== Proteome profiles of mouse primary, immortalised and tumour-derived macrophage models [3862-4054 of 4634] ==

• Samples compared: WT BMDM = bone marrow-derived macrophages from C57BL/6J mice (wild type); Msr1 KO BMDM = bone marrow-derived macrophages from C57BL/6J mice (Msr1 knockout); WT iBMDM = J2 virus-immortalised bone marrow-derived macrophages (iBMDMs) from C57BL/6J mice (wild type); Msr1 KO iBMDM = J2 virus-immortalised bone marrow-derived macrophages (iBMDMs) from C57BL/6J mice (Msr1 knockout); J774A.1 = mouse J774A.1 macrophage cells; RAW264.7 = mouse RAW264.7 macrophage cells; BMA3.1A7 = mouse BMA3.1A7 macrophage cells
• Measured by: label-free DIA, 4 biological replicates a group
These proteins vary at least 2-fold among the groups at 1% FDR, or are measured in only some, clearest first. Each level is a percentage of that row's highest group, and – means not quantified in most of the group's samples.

gene,name,WT BMDM,Msr1 KO BMDM,WT iBMDM,Msr1 KO iBMDM,J774A.1,RAW264.7,BMA3.1A7
Cbr1,Carbonyl reductase [NADPH] 1,100,99,–,–,45,95,61
Bnip2,BCL2/adenovirus E1B 19 kDa protein-interacting protein 2,100,66,46,59,94,87,33
Pitpnb,Phosphatidylinositol transfer protein beta isoform,46,56,76,84,60,100,78
Polr2d,DNA-directed RNA polymerase II subunit RPB4,63,91,49,24,–,25,100
Rchy1,RING finger and CHY zinc finger domain-containing protein 1,–,–,38,29,–,100,–
Dbr1,Lariat debranching enzyme,46,47,52,63,44,37,100
Zbtb8os,Protein archease,86,88,100,75,33,92,70
Inppl1,"Phosphatidylinositol 3,4,5-trisphosphate 5-phosphatase 2",97,100,50,51,74,48,45
Safb,Scaffold attachment factor B1,51,49,60,61,100,63,78
Amacr,Alpha-methylacyl-CoA racemase,–,–,100,43,62,32,–
Hpdl,4-hydroxyphenylpyruvate dioxygenase-like protein,–,–,100,24,80,88,–
Dtl,Denticleless protein homolog,–,–,–,31,100,–,–
Atxn2,Ataxin-2,40,50,81,92,39,100,81
Rab10,Ras-related protein Rab-10,97,100,50,55,96,46,50
Hnrnpd,Heterogeneous nuclear ribonucleoprotein D0,59,64,56,57,69,49,100
Kct2,Keratinocyte-associated transmembrane protein 2,–,–,34,61,100,–,–
Ccnb1,G2/mitotic-specific cyclin-B1,–,–,60,100,53,22,65
Psmb7,Proteasome subunit beta type-7,48,52,100,90,75,93,66
Kif16b,Kinesin-like protein KIF16B,49,70,42,26,100,47,49
Gcfc2,Intron Large complex component GCFC2,37,–,40,30,38,35,100
Xylb,Xylulose kinase,–,–,100,31,–,36,26
Cox16,"Cytochrome c oxidase assembly protein COX16 homolog, mitochondrial",69,34,92,100,63,51,37
Tmem59,Transmembrane protein 59,–,–,26,59,100,–,–
Abca3,Phospholipid-transporting ATPase ABCA3,100,84,41,61,66,85,–
Gstm5,Glutathione S-transferase Mu 5,–,–,100,29,74,–,–
Ttc7a,Tetratricopeptide repeat protein 7A,80,100,–,22,47,46,32
Srbd1,S1 RNA-binding domain-containing protein 1,30,–,67,76,59,47,100
Tent4b,Terminal nucleotidyltransferase 4B,45,37,86,89,72,46,100
Zrsr2,U2 small nuclear ribonucleoprotein auxiliary factor 35 kDa subunit-related protein 2,–,–,37,29,100,–,–
Mtmr2,"Phosphatidylinositol-3,5-bisphosphate 3-phosphatase MTMR2",71,61,21,49,61,93,100
Gtf3c1,General transcription factor 3C polypeptide 1,49,52,80,100,89,87,99
Cdk2,Cyclin-dependent kinase 2,48,46,72,59,55,62,100
Lyst,Lysosomal-trafficking regulator,–,–,68,28,–,100,–
Zfyve26,Zinc finger FYVE domain-containing protein 26,100,71,84,39,30,48,–
Hnrnpab,Heterogeneous nuclear ribonucleoprotein A/B,62,72,70,84,100,99,49
Ccnt1,Cyclin-T1,45,33,52,55,68,62,100
Pccb,"Propionyl-CoA carboxylase beta chain, mitochondrial",100,95,62,64,42,70,37
Bbc3,Bcl-2-binding component 3,–,–,50,21,–,61,100
Mff,Mitochondrial fission factor,100,50,40,–,70,30,70
Tnip2,TNFAIP3-interacting protein 2,100,–,37,34,34,29,–
Slc39a6,Zinc transporter ZIP6,–,–,39,100,–,35,–
Tbc1d17,TBC1 domain family member 17,100,99,51,45,40,68,43
Tbc1d1,TBC1 domain family member 1,65,100,54,58,45,65,32
Parn,Poly(A)-specific ribonuclease PARN,34,41,71,100,61,87,45
Mavs,Mitochondrial antiviral-signaling protein,70,65,100,61,65,45,69
Ctdspl2,CTD small phosphatase-like protein 2,41,54,52,33,100,44,63
Fyttd1,UAP56-interacting factor,46,44,89,95,58,100,83
Ccl9,C-C motif chemokine 9,–,–,–,26,100,–,–
Ttc4,Tetratricopeptide repeat protein 4,96,46,93,91,27,51,100
Nop9,Nucleolar protein 9,36,41,87,100,57,54,89
Kansl2,KAT8 regulatory NSL complex subunit 2,–,37,67,83,100,55,77
Zfhx3,Zinc finger homeobox protein 3,–,–,29,30,100,–,–
Gdpd1,Lysophospholipase D GDPD1,41,46,100,30,–,36,–
Ppie,Peptidyl-prolyl cis-trans isomerase E,55,49,65,71,88,63,100
Dock2,Dedicator of cytokinesis protein 2,97,100,64,47,70,71,72
Cops3,COP9 signalosome complex subunit 3,50,51,83,76,64,68,100
Recql4,ATP-dependent DNA helicase Q4,–,–,52,51,80,29,100
Herc2,E3 ubiquitin-protein ligase HERC2,34,34,67,62,53,100,35
Mafg,Transcription factor MafG,–,65,35,42,100,55,63
Ap1g2,AP-1 complex subunit gamma-like 2,90,89,64,69,47,100,78
Med17,Mediator of RNA polymerase II transcription subunit 17,39,40,76,83,66,59,100
Stat3,Signal transducer and activator of transcription 3,100,92,66,74,42,62,80
Afg1l,AFG1-like ATPase,–,–,100,69,30,51,–
Vrk3,Serine/threonine-protein kinase VRK3,60,80,100,72,42,40,77
Gale,UDP-glucose 4-epimerase,44,50,44,31,56,100,52
Mier1,Mesoderm induction early response protein 1,–,–,29,74,62,54,100
Nedd1,Protein NEDD1,35,28,95,51,48,100,57
Rusf1,RUS family member 1,–,–,39,79,25,55,100
Dad1,Dolichyl-diphosphooligosaccharide--protein glycosyltransferase subunit DAD1,34,55,83,95,100,70,49
Arid1a,AT-rich interactive domain-containing protein 1A,41,55,67,53,100,74,74
Impa1,Inositol monophosphatase 1,68,72,86,77,81,100,47
Trappc3,Trafficking protein particle complex subunit 3,100,95,49,53,45,48,49
Slc35e1,Solute carrier family 35 member E1,92,100,34,33,93,62,61
Nisch,Nischarin,65,57,82,100,52,56,41
Dgke,Diacylglycerol kinase epsilon,54,46,39,100,59,34,24
Mad1l1,Mitotic spindle assembly checkpoint protein MAD1,48,47,76,100,95,68,79
Cog5,Conserved oligomeric Golgi complex subunit 5,84,100,64,65,46,69,74
Bud13,BUD13 homolog,35,33,64,45,100,65,90
Eipr1,EARP and GARP complex-interacting protein 1,49,40,92,82,45,100,59
Serbp1,SERPINE1 mRNA-binding protein 1,50,54,53,57,51,51,100
Lrrfip1,Leucine-rich repeat flightless-interacting protein 1,84,92,62,42,100,58,59
Ptrh1,Probable peptidyl-tRNA hydrolase,–,–,100,38,22,52,–
Wdr47,WD repeat-containing protein 47,–,–,52,24,65,100,68
Atg16l1,Autophagy-related protein 16-1,100,73,40,31,43,36,53
Crtc3,CREB-regulated transcription coactivator 3,100,82,43,29,39,79,40
Relb,Transcription factor RelB,75,47,–,–,80,100,94
Gpatch8,G patch domain-containing protein 8,34,62,100,69,79,97,85
Gtse1,G2 and S phase-expressed protein 1,–,–,27,100,91,–,69
Pck2,"Phosphoenolpyruvate carboxykinase [GTP], mitochondrial",51,52,100,63,45,75,96
Pnisr,Arginine/serine-rich protein PNISR,51,30,92,81,58,93,100
Fam162a,Protein FAM162A,42,43,53,55,48,100,57
Rab7b,Ras-related protein Rab-7b,75,100,22,40,47,68,–
Arpc2,Actin-related protein 2/3 complex subunit 2,58,60,49,61,100,45,43
Ppm1b,Protein phosphatase 1B,87,86,52,45,74,81,100
Nol12,Nucleolar protein 12,–,28,78,92,88,85,100
Rsbn1,Lysine-specific demethylase 9,–,–,82,41,51,100,99
Ttpal,Alpha-tocopherol transfer protein-like,–,–,29,26,–,–,100
Rgl2,Ral guanine nucleotide dissociation stimulator-like 2,100,84,29,22,–,54,–
Xpo1,Exportin-1,56,44,88,100,85,74,86
Tbca,Tubulin-specific chaperone A,100,54,57,43,28,65,89
Trappc11,Trafficking protein particle complex subunit 11,92,100,65,64,50,45,45
Atp5f1c,"ATP synthase F(1) complex subunit gamma, mitochondrial",51,50,90,100,89,56,51
Mkrn1,E3 ubiquitin-protein ligase makorin-1,–,–,100,45,29,25,–
Ubr3,E3 ubiquitin-protein ligase UBR3,–,–,100,39,36,56,79
Wrnip1,ATPase WRNIP1,94,–,77,79,44,100,33
Lrrc41,Leucine-rich repeat-containing protein 41,–,–,40,63,57,100,31
Tbce,Tubulin-specific chaperone E,67,73,41,39,30,100,56
Shtn1,Shootin-1,99,98,74,55,59,100,38
Gatd3,"Glutamine amidotransferase-like class 1 domain-containing protein 3, mitochondrial",99,100,58,54,69,71,44
Txnrd2,"Thioredoxin reductase 2, mitochondrial",48,37,87,90,46,100,63
Tarbp2,RISC-loading complex subunit TARBP2,61,85,32,39,56,28,100
Ercc3,General transcription and DNA repair factor IIH helicase/translocase subunit XPB,–,–,51,51,42,41,100
Ift22,Intraflagellar transport protein 22 homolog,48,58,100,72,40,68,90
Pde12,"2',5'-phosphodiesterase 12",49,47,81,100,48,100,52
Ndufaf2,NADH dehydrogenase [ubiquinone] 1 alpha subcomplex assembly factor 2,73,86,80,100,49,52,95
Dmap1,DNA methyltransferase 1-associated protein 1,45,48,83,60,100,58,69
Plk1,Serine/threonine-protein kinase PLK1,–,–,35,86,100,19,34
Gnl3l,Guanine nucleotide-binding protein-like 3-like protein,–,–,54,100,47,52,75
Eif4a2/Eif4a1,Eukaryotic initiation factor 4A-II,49,58,84,96,83,67,100
Pafah2,"Platelet-activating factor acetylhydrolase 2, cytoplasmic",–,–,73,100,73,36,37
Sec23a,Protein transport protein Sec23A,87,100,61,52,47,83,60
Dcun1d1,DCN1-like protein 1,60,58,75,43,67,100,45
Qrsl1,"Glutamyl-tRNA(Gln) amidotransferase subunit A, mitochondrial",36,49,80,94,55,100,47
Vps4a,Vacuolar protein sorting-associated protein 4A,88,100,83,88,48,81,59
Rbm45,RNA-binding protein 45,–,–,73,100,98,41,51
Smc1b,Structural maintenance of chromosomes protein 1B,96,100,–,–,–,–,24
Baz1b,Tyrosine-protein kinase BAZ1B,47,53,70,100,99,60,68
Scyl1,N-terminal kinase-like protein,76,95,60,47,57,67,100
Toe1,Target of EGR1 protein 1,24,–,62,100,87,96,65
Snrpb,Small nuclear ribonucleoprotein-associated protein B,58,48,86,95,100,81,88
Caskin2,Caskin-2,–,–,28,–,74,77,100
Arl4c,ADP-ribosylation factor-like protein 4C,48,–,26,43,100,–,69
Mrpl41,Large ribosomal subunit protein mL41,45,56,100,81,93,74,51
Ptpn9,Tyrosine-protein phosphatase non-receptor type 9,100,85,35,46,84,88,40
Tomm40l,Mitochondrial import receptor subunit TOM40B,29,25,31,100,–,–,–
Ywhab,14-3-3 protein beta/alpha,88,87,69,54,78,49,100
Il1rn,Interleukin-1 receptor antagonist protein,29,–,27,–,–,100,–
Srsf4,Serine/arginine-rich splicing factor 4,86,86,49,61,92,61,100
Madd,MAP kinase-activating death domain protein,99,100,89,54,36,50,52
Slfn9,Schlafen family member 9,–,–,52,26,100,30,63
Taf6l,TAF6-like RNA polymerase II p300/CBP-associated factor-associated factor 65 kDa subunit 6L,45,–,77,100,64,32,87
Chp1,Calcineurin B homologous protein 1,100,92,58,57,86,81,45
Rgs3,Regulator of G-protein signaling 3,–,28,71,78,64,100,40
Lsm4,U6 snRNA-associated Sm-like protein LSm4,62,50,86,81,100,94,72
Tsc1,Hamartin,63,100,66,38,31,76,25
Pofut1,GDP-fucose protein O-fucosyltransferase 1,36,41,62,45,78,45,100
Sowahc,Ankyrin repeat domain-containing protein SOWAHC,59,100,42,65,–,39,24
Zmat2,Zinc finger matrin-type protein 2,52,37,62,93,100,70,89
Stard3,StAR-related lipid transfer protein 3,73,100,33,42,66,51,59
Nsd3,Histone-lysine N-methyltransferase NSD3,61,100,47,34,97,47,49
Mien1,Migration and invasion enhancer 1,93,100,–,–,–,–,45
Dock1,Dedicator of cytokinesis protein 1,100,86,65,57,48,41,38
Furin,Furin,63,100,–,–,–,42,–
Ergic2,Endoplasmic reticulum-Golgi intermediate compartment protein 2,–,53,51,42,100,32,45
Ahctf1,Protein ELYS,48,49,65,80,100,55,98
Ankle2,Ankyrin repeat and LEM domain-containing protein 2,64,54,70,100,78,85,35
Slc25a16,Solute carrier family 25 member 16,–,–,29,100,76,–,–
Tgfbr2,TGF-beta receptor type-2,–,–,–,–,100,37,–
Stam2,Signal transducing adapter molecule 2,88,100,61,75,43,68,54
Ing5,Inhibitor of growth protein 5,–,–,–,34,100,37,–
Ddx11,ATP-dependent DNA helicase DDX11,–,–,36,47,38,30,100
Ralgapa2,Ral GTPase-activating protein subunit alpha-2,81,100,41,28,43,–,48
Dtd2,D-aminoacyl-tRNA deacylase 2,95,95,100,88,41,96,39
Hacd3,Very-long-chain (3R)-3-hydroxyacyl-CoA dehydratase 3,62,60,99,100,75,50,61
Agpat3,1-acyl-sn-glycerol-3-phosphate acyltransferase gamma,100,82,27,31,24,40,–
Rex1bd,Required for excision 1-B domain-containing protein,62,100,23,59,40,71,65
Hspa1l,Heat shock 70 kDa protein 1-like,43,50,30,52,60,76,100
Slc12a2,Solute carrier family 12 member 2,–,–,41,100,44,55,70
Snupn,Snurportin-1,–,–,72,92,34,100,60
Snrpc,U1 small nuclear ribonucleoprotein C,35,47,100,78,84,93,73
Q3TQI7,Splicing factor C9orf78 homolog,60,44,59,37,35,50,100
Lancl2,LanC-like protein 2,73,85,85,68,35,100,49
Rps6kb1,Ribosomal protein S6 kinase beta-1,45,35,100,56,26,66,49
Ears2,"Nondiscriminating glutamyl-tRNA synthetase EARS2, mitochondrial",–,–,38,39,50,54,100
Chd7,Chromodomain-helicase-DNA-binding protein 7,–,–,74,77,59,41,100
Dhx33,ATP-dependent RNA helicase DHX33,–,–,58,100,82,39,65
Nup62,Nuclear pore glycoprotein p62,53,55,66,55,42,44,100
Srf,Serum response factor,–,70,39,36,100,62,77
Ano10,Anoctamin-10,–,100,–,26,70,59,52
Elf2,ETS-related transcription factor Elf-2,–,–,60,33,100,62,53
Filip1l,Filamin A-interacting protein 1-like,100,–,34,–,78,40,–
Pcnp,PEST proteolytic signal-containing nuclear protein,44,49,59,43,33,67,100
Zwint,Outer kinetochore KNL1 complex subunit ZWINT,96,98,73,79,39,48,100
Micos13,MICOS complex subunit MIC13,49,48,76,69,100,62,47
Tbcel,Tubulin-specific chaperone cofactor E-like protein,66,38,100,74,46,78,34
Orc1,Origin recognition complex subunit 1,–,–,45,94,100,45,45
Slc11a2,Natural resistance-associated macrophage protein 2,–,–,37,49,100,64,–
Tmem126a,Transmembrane protein 126A,71,63,86,85,100,42,79
Lpcat4,Lysophospholipid acyltransferase LPCAT4,–,–,–,38,50,29,100
Cln8,Protein CLN8,100,66,34,25,49,42,25
Map3k2,Mitogen-activated protein kinase kinase kinase 2,87,100,66,30,–,85,82
Wdr11,WD repeat-containing protein 11,97,100,88,88,40,66,40
Vps51,Vacuolar protein sorting-associated protein 51 homolog,96,100,64,65,46,70,74